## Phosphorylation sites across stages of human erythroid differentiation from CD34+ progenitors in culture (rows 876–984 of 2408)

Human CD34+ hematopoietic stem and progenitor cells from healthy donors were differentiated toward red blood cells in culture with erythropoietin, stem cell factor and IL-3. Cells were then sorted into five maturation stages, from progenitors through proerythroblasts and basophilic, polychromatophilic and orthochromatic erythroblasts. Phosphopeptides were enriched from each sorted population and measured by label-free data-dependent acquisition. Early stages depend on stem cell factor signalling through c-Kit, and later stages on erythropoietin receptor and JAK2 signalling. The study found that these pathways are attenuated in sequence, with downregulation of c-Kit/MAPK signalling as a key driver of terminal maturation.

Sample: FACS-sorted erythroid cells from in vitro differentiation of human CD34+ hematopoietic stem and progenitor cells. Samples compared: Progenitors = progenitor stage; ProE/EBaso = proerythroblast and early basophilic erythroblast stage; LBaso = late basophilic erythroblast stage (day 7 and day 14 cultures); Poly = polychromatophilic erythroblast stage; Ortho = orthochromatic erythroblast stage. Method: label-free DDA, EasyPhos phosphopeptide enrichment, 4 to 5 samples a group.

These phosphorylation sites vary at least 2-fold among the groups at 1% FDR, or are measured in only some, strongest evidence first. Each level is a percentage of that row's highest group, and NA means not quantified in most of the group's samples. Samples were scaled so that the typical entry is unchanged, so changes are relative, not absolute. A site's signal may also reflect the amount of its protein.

BACC1 S96, BPTF-associated chromatin complex component 1 [Q8IXM2] [Progenitors = 100, ProE/EBaso = 90, LBaso = 84, Poly = 71, Ortho = 27]
PSMD1 T273, 26S proteasome non-ATPase regulatory subunit 1 [Q99460] [Progenitors = 26, ProE/EBaso = 25, LBaso = 40, Poly = 36, Ortho = 100]
BCL11A S625, BCL11 transcription factor A [Q9H165] [Progenitors = 15, ProE/EBaso = 26, LBaso = 51, Poly = 100, Ortho = 45]
AKAP13 S1929, A-kinase anchor protein 13 [Q12802] [Progenitors = 62, ProE/EBaso = 27, LBaso = 16, Poly = 27, Ortho = 100]
MTDH S298, Protein LYRIC [Q86UE4] [Progenitors = 100, ProE/EBaso = 40, LBaso = 27, Poly = 28, Ortho = 32]
CENPC S763, Centromere protein C [Q03188] [Progenitors = 14, ProE/EBaso = 25, LBaso = 38, Poly = 100, Ortho = 78]
FKBP15 S311, FK506-binding protein 15 [Q5T1M5] [Progenitors = 32, ProE/EBaso = 22, LBaso = 33, Poly = 46, Ortho = 100]
RSF1 S397, Remodeling and spacing factor 1 [Q96T23] [Progenitors = 51, ProE/EBaso = 69, LBaso = 99, Poly = 100, Ortho = 26]
TMSB4X S2, Thymosin beta-4 [P62328] [Progenitors = 100, ProE/EBaso = 29, LBaso = 27, Poly = 35, Ortho = 33]
BAZ2A S1783, Bromodomain adjacent to zinc finger domain protein 2A [Q9UIF9] [Progenitors = 97, ProE/EBaso = 100, LBaso = 91, Poly = 82, Ortho = 33]
RASAL3 S51, RAS protein activator like-3 [Q86YV0] [Progenitors = 100, ProE/EBaso = 9, LBaso = NA, Poly = NA, Ortho = NA]
RANBP10 S365, Ran-binding protein 10 [Q6VN20] [Progenitors = 24, ProE/EBaso = 60, LBaso = 61, Poly = 76, Ortho = 100]
MKI67 S308, Proliferation marker protein Ki-67 [P46013] [Progenitors = 31, ProE/EBaso = 39, LBaso = 49, Poly = 83, Ortho = 100]
TP53BP1 S1101, TP53-binding protein 1 [Q12888] [Progenitors = 100, ProE/EBaso = 70, LBaso = 57, Poly = 37, Ortho = 31]
ZMYND8 S495, MYND-type zinc finger-containing chromatin reader ZMYND8 [Q9ULU4] [Progenitors = 25, ProE/EBaso = 10, LBaso = 42, Poly = 53, Ortho = 100]
LPIN2 S106, Phosphatidate phosphatase LPIN2 [Q92539] [Progenitors = NA, ProE/EBaso = NA, LBaso = NA, Poly = 10, Ortho = 100]
PIK3AP1 S759, Phosphoinositide 3-kinase adapter protein 1 [Q6ZUJ8] [Progenitors = 100, ProE/EBaso = 11, LBaso = NA, Poly = NA, Ortho = NA]
WNK1 S2029, Serine/threonine-protein kinase WNK1 [Q9H4A3] [Progenitors = 22, ProE/EBaso = 26, LBaso = 33, Poly = 50, Ortho = 100]
NUCKS1 T179, Nuclear ubiquitous casein and cyclin-dependent kinase substrate 1 [Q9H1E3] [Progenitors = 41, ProE/EBaso = 55, LBaso = 73, Poly = 100, Ortho = 24]
ARHGAP11A S318 and/or T323, Rho GTPase-activating protein 11A [Q6P4F7] [Progenitors = 21, ProE/EBaso = 34, LBaso = 51, Poly = 100, Ortho = NA]
CSF2RB S659, Cytokine receptor common subunit beta [P32927] [Progenitors = 100, ProE/EBaso = 11, LBaso = NA, Poly = NA, Ortho = NA]
PPIH S7, Peptidyl-prolyl cis-trans isomerase H [O43447] [Progenitors = 25, ProE/EBaso = 20, LBaso = 50, Poly = 50, Ortho = 100]
RANBP10 S361, Ran-binding protein 10 [Q6VN20] [Progenitors = 17, ProE/EBaso = 33, LBaso = 31, Poly = 45, Ortho = 100]
TNIK S707, TRAF2 and NCK-interacting protein kinase [Q9UKE5] [Progenitors = 100, ProE/EBaso = 31, LBaso = 20, Poly = 14, Ortho = NA]
ADD2 S592, Beta-adducin [P35612] [Progenitors = 22, ProE/EBaso = 46, LBaso = 65, Poly = 77, Ortho = 100]
PAXX S148, Protein PAXX [Q9BUH6] [Progenitors = 100, ProE/EBaso = 83, LBaso = 89, Poly = 74, Ortho = 31]
RPP38 S235, Ribonuclease P protein subunit p38 [P78345] [Progenitors = 90, ProE/EBaso = 93, LBaso = 100, Poly = 92, Ortho = 31]
ZCCHC8 T492, Zinc finger CCHC domain-containing protein 8 [Q6NZY4] [Progenitors = 26, ProE/EBaso = 22, LBaso = 66, Poly = 95, Ortho = 100]
RIF1 T1980, Telomere-associated protein RIF1 [Q5UIP0] [Progenitors = 37, ProE/EBaso = 79, LBaso = 80, Poly = 100, Ortho = 18]
RPL23A S43, Large ribosomal subunit protein uL23 [P62750] [Progenitors = 29, ProE/EBaso = 23, LBaso = 36, Poly = 37, Ortho = 100]
FLYWCH2 S21, FLYWCH family member 2 [Q96CP2] [Progenitors = 46, ProE/EBaso = 75, LBaso = 100, Poly = 62, Ortho = 19]
KIF11 T926, Kinesin-like protein KIF11 [P52732] [Progenitors = 30, ProE/EBaso = 47, LBaso = 60, Poly = 100, Ortho = 30]
RRP1B S732, Ribosomal RNA processing protein 1 homolog B [Q14684] [Progenitors = 100, ProE/EBaso = 89, LBaso = 89, Poly = 74, Ortho = 16]
KEL S7, Kell blood group glycoprotein [P23276] [Progenitors = 22, ProE/EBaso = 34, LBaso = 44, Poly = 89, Ortho = 100]
IRF2BPL S215, Probable E3 ubiquitin-protein ligase IRF2BPL [Q9H1B7] [Progenitors = 100, ProE/EBaso = 93, LBaso = 51, Poly = 18, Ortho = 18]
KIF22 S543, Kinesin-like protein KIF22 [Q14807] [Progenitors = 24, ProE/EBaso = 34, LBaso = 63, Poly = 100, Ortho = 48]
ARHGAP23 S423, Rho GTPase-activating protein 23 [Q9P227] [Progenitors = NA, ProE/EBaso = 33, LBaso = 70, Poly = 100, Ortho = 71]
RNF113A S253, E3 ubiquitin-protein ligase RNF113A [O15541] [Progenitors = 100, ProE/EBaso = 99, LBaso = 53, Poly = 26, Ortho = 16]
POP1 S730, Ribonucleases P/MRP protein subunit POP1 [Q99575] [Progenitors = 100, ProE/EBaso = 90, LBaso = 78, Poly = 32, Ortho = 21]
SLC19A1 S499, Reduced folate transporter [P41440] [Progenitors = 100, ProE/EBaso = 87, LBaso = 39, Poly = 18, Ortho = 14]
STX12 S142, Syntaxin-12 [Q86Y82] [Progenitors = 100, ProE/EBaso = 41, LBaso = 19, Poly = NA, Ortho = NA]
ABI1 S225, Abl interactor 1 [Q8IZP0] [Progenitors = 100, ProE/EBaso = 54, LBaso = 39, Poly = 32, Ortho = 15]
ARHGEF12 S637, Rho guanine nucleotide exchange factor 12 [Q9NZN5] [Progenitors = 26, ProE/EBaso = 18, LBaso = NA, Poly = 40, Ortho = 100]
EVL S304, Ena/VASP-like protein [Q9UI08] [Progenitors = 100, ProE/EBaso = 13, LBaso = NA, Poly = NA, Ortho = NA]
SQSTM1 S355, Sequestosome-1 [Q13501] [Progenitors = 100, ProE/EBaso = 82, LBaso = 35, Poly = 12, Ortho = 17]
SYNJ2 S1124, Synaptojanin-2 [O15056] [Progenitors = 100, ProE/EBaso = NA, LBaso = NA, Poly = 18, Ortho = NA]
ARHGEF11 S271, Rho guanine nucleotide exchange factor 11 [O15085] [Progenitors = 100, ProE/EBaso = 23, LBaso = 19, Poly = NA, Ortho = NA]
STX12 S139, Syntaxin-12 [Q86Y82] [Progenitors = 100, ProE/EBaso = 42, LBaso = 20, Poly = NA, Ortho = NA]
CKAP2 S534, Cytoskeleton-associated protein 2 [Q8WWK9] [Progenitors = 18, ProE/EBaso = 24, LBaso = 36, Poly = 100, Ortho = 62]
ATP7A S357, Copper-transporting ATPase 1 [Q04656] [Progenitors = 13, ProE/EBaso = 36, LBaso = 26, Poly = 41, Ortho = 100]
AHNAK S135, Neuroblast differentiation-associated protein AHNAK [Q09666] [Progenitors = 100, ProE/EBaso = 11, LBaso = NA, Poly = NA, Ortho = NA]
HMGA1 S49, High mobility group protein HMG-I/HMG-Y [P17096] [Progenitors = NA, ProE/EBaso = 16, LBaso = NA, Poly = NA, Ortho = 100]
PHF6 S145, PHD finger protein 6 [Q8IWS0] [Progenitors = 91, ProE/EBaso = 96, LBaso = 84, Poly = 100, Ortho = 28]
KLC3 S466, Kinesin light chain 3 [Q6P597] [Progenitors = NA, ProE/EBaso = NA, LBaso = NA, Poly = 25, Ortho = 100]
PLXNC1 S978, Plexin-C1 [O60486] [Progenitors = 100, ProE/EBaso = 29, LBaso = 21, Poly = NA, Ortho = NA]
CAPRIN2 S566, Caprin-2 [Q6IMN6] [Progenitors = 19, ProE/EBaso = 72, LBaso = 93, Poly = 100, Ortho = 41]
MKI67 S357, Proliferation marker protein Ki-67 [P46013] [Progenitors = 31, ProE/EBaso = 47, LBaso = 63, Poly = 100, Ortho = 26]
CCDC86 S47, Coiled-coil domain-containing protein 86 [Q9H6F5] [Progenitors = 100, ProE/EBaso = 84, LBaso = 65, Poly = 44, Ortho = 26]
ZSCAN29 S153, Zinc finger and SCAN domain-containing protein 29 [Q8IWY8] [Progenitors = 100, ProE/EBaso = 69, LBaso = 62, Poly = 42, Ortho = 27]
EIF2S2 S105, Eukaryotic translation initiation factor 2 subunit 2 [P20042] [Progenitors = 32, ProE/EBaso = 24, LBaso = 27, Poly = 42, Ortho = 100]
HDGF S165, Hepatoma-derived growth factor [P51858] [Progenitors = 32, ProE/EBaso = 35, LBaso = 45, Poly = 53, Ortho = 100]
RIPOR1 S334, Rho family-interacting cell polarization regulator 1 [Q6ZS17] [Progenitors = 12, ProE/EBaso = 100, LBaso = 51, Poly = 83, Ortho = 36]
ARAF T253, Serine/threonine-protein kinase A-Raf [P10398] [Progenitors = 27, ProE/EBaso = 36, LBaso = 55, Poly = 73, Ortho = 100]
MAP4K5 S335, Mitogen-activated protein kinase kinase kinase kinase 5 [Q9Y4K4] [Progenitors = 43, ProE/EBaso = 28, LBaso = 27, Poly = 34, Ortho = 100]
CENPU S141, Centromere protein U [Q71F23] [Progenitors = 20, ProE/EBaso = 28, LBaso = 40, Poly = 66, Ortho = 100]
PGAM1/PGAM4 S118, Phosphoglycerate mutase 1 [P18669] [Progenitors = 100, ProE/EBaso = 38, LBaso = 30, Poly = 19, Ortho = 39]
TRMT44 S78, Probable tRNA (uracil-O(2)-)-methyltransferase [Q8IYL2] [Progenitors = 77, ProE/EBaso = 100, LBaso = 82, Poly = 59, Ortho = 16]
CENPT S397, Centromere protein T [Q96BT3] [Progenitors = 27, ProE/EBaso = 29, LBaso = 29, Poly = 53, Ortho = 100]
ARHGEF18 S1299, Rho guanine nucleotide exchange factor 18 [Q6ZSZ5] [Progenitors = 45, ProE/EBaso = 16, LBaso = NA, Poly = 19, Ortho = 100]
MGME1 S343, Mitochondrial genome maintenance exonuclease 1 [Q9BQP7] [Progenitors = 27, ProE/EBaso = 45, LBaso = 64, Poly = 63, Ortho = 100]
TXNIP S361, Thioredoxin-interacting protein [Q9H3M7] [Progenitors = 34, ProE/EBaso = 15, LBaso = 36, Poly = 56, Ortho = 100]
NR2C2 S19, Nuclear receptor subfamily 2 group C member 2 [P49116] [Progenitors = 32, ProE/EBaso = 34, LBaso = 57, Poly = 100, Ortho = 76]
FCHO1 S585, F-BAR domain only protein 1 [O14526] [Progenitors = 100, ProE/EBaso = 39, LBaso = 14, Poly = NA, Ortho = NA]
PSMA5 S56, Proteasome subunit alpha type-5 [P28066] [Progenitors = NA, ProE/EBaso = NA, LBaso = 13, Poly = NA, Ortho = 100]
CENPF S1652, Centromere protein F [P49454] [Progenitors = 21, ProE/EBaso = 65, LBaso = 42, Poly = 100, Ortho = 18]
ARID1A S1184, AT-rich interactive domain-containing protein 1A [O14497] [Progenitors = 100, ProE/EBaso = 47, LBaso = 33, Poly = 34, Ortho = 36]
TTK S821, Dual specificity protein kinase TTK [P33981] [Progenitors = 47, ProE/EBaso = 66, LBaso = 100, Poly = 84, Ortho = 17]
SLBP S20, Histone RNA hairpin-binding protein [Q14493] [Progenitors = 70, ProE/EBaso = 90, LBaso = 100, Poly = 93, Ortho = 20]
TCEAL4 S102, Transcription elongation factor A protein-like 4 [Q96EI5] [Progenitors = 100, ProE/EBaso = 43, LBaso = 20, Poly = NA, Ortho = NA]
BUB1 S596, Mitotic checkpoint serine/threonine-protein kinase BUB1 [O43683] [Progenitors = 87, ProE/EBaso = 96, LBaso = 100, Poly = 100, Ortho = 19]
CCP110 S366, Centriolar coiled-coil protein of 110 kDa [O43303] [Progenitors = 28, ProE/EBaso = 46, LBaso = 69, Poly = 100, Ortho = 71]
WDR26 S121, WD repeat-containing protein 26 [Q9H7D7] [Progenitors = 28, ProE/EBaso = 22, LBaso = 34, Poly = 54, Ortho = 100]
RLF S632, Zinc finger protein Rlf [Q13129] [Progenitors = 85, ProE/EBaso = 100, LBaso = 84, Poly = 59, Ortho = 26]
OFD1 S663, Centriole and centriolar satellite protein OFD1 [O75665] [Progenitors = 49, ProE/EBaso = 100, LBaso = 94, Poly = 84, Ortho = 28]
UBAP2L S471, Ubiquitin-associated protein 2-like [Q14157] [Progenitors = 100, ProE/EBaso = 75, LBaso = 51, Poly = 31, Ortho = 20]
LRRFIP1 S555, Leucine-rich repeat flightless-interacting protein 1 [Q32MZ4] [Progenitors = 100, ProE/EBaso = 43, LBaso = 34, Poly = 28, Ortho = 30]
PROSER2 S311, Proline and serine-rich protein 2 [Q86WR7] [Progenitors = 100, ProE/EBaso = 67, LBaso = 50, Poly = 31, Ortho = 14]
CDCA5 S107, Sororin [Q96FF9] [Progenitors = 14, ProE/EBaso = 28, LBaso = 27, Poly = 100, Ortho = 15]
MYBBP1A S1314, Myb-binding protein 1A [Q9BQG0] [Progenitors = 56, ProE/EBaso = 78, LBaso = 100, Poly = 39, Ortho = 17]
SYNJ1 S1345, Synaptojanin-1 [O43426] [Progenitors = 25, ProE/EBaso = 26, LBaso = 50, Poly = 70, Ortho = 100]
CENPT S400, Centromere protein T [Q96BT3] [Progenitors = 19, ProE/EBaso = 27, LBaso = 23, Poly = 44, Ortho = 100]
RAB3IP S266, Rab-3A-interacting protein [Q96QF0] [Progenitors = NA, ProE/EBaso = NA, LBaso = NA, Poly = 19, Ortho = 100]
UPF3B T169, Regulator of nonsense transcripts 3B [Q9BZI7] [Progenitors = 53, ProE/EBaso = 44, LBaso = 28, Poly = 34, Ortho = 100]
SLC29A1 S266, Equilibrative nucleoside transporter 1 [Q99808] [Progenitors = 18, ProE/EBaso = 27, LBaso = 23, Poly = 36, Ortho = 100]
BABAM1 S66, BRISC and BRCA1-A complex member 1 [Q9NWV8] [Progenitors = 100, ProE/EBaso = 90, LBaso = 99, Poly = 84, Ortho = 24]
SMARCC1 S328 and/or S330, SWI/SNF complex subunit SMARCC1 [Q92922] [Progenitors = 100, ProE/EBaso = 87, LBaso = 65, Poly = 49, Ortho = 28]
EPB41 S684, Protein 4.1 [P11171] [Progenitors = 17, ProE/EBaso = 16, LBaso = 23, Poly = 42, Ortho = 100]
AAK1 S846, AP2-associated protein kinase 1 [Q2M2I8] [Progenitors = 45, ProE/EBaso = 22, LBaso = NA, Poly = 24, Ortho = 100]
TPX2 S738, Targeting protein for Xklp2 [Q9ULW0] [Progenitors = 34, ProE/EBaso = 49, LBaso = 75, Poly = 100, Ortho = 31]
ATP6V0A1 S151, V-type proton ATPase 116 kDa subunit a 1 [Q93050] [Progenitors = NA, ProE/EBaso = 22, LBaso = 21, Poly = 41, Ortho = 100]
CTNNA1/CTNNA2 T658, Catenin alpha-1 [P35221] [Progenitors = 66, ProE/EBaso = 100, LBaso = 31, Poly = 30, Ortho = 13]
VPS50 S15, Syndetin [Q96JG6] [Progenitors = 21, ProE/EBaso = 36, LBaso = 40, Poly = 42, Ortho = 100]
FKBP15 S326, FK506-binding protein 15 [Q5T1M5] [Progenitors = NA, ProE/EBaso = 41, LBaso = 23, Poly = 54, Ortho = 100]
CDC20 S51, Cell division cycle protein 20 homolog [Q12834] [Progenitors = 24, ProE/EBaso = 73, LBaso = 100, Poly = 92, Ortho = NA]
MKI67 S2466, Proliferation marker protein Ki-67 [P46013] [Progenitors = 25, ProE/EBaso = 26, LBaso = 35, Poly = 64, Ortho = 100]
GSE1 S905, Genetic suppressor element 1 [Q14687] [Progenitors = 25, ProE/EBaso = 46, LBaso = 100, Poly = 93, Ortho = 42]
MAP1A T616, Microtubule-associated protein 1A [P78559] [Progenitors = 100, ProE/EBaso = 29, LBaso = 37, Poly = NA, Ortho = 21]
DBF4 S413 and/or S420, Protein DBF4 homolog A [Q9UBU7] [Progenitors = 18, ProE/EBaso = 30, LBaso = 27, Poly = 100, Ortho = 51]
TNS1 S1223, Tensin-1 [Q9HBL0] [Progenitors = NA, ProE/EBaso = NA, LBaso = 14, Poly = 94, Ortho = 100]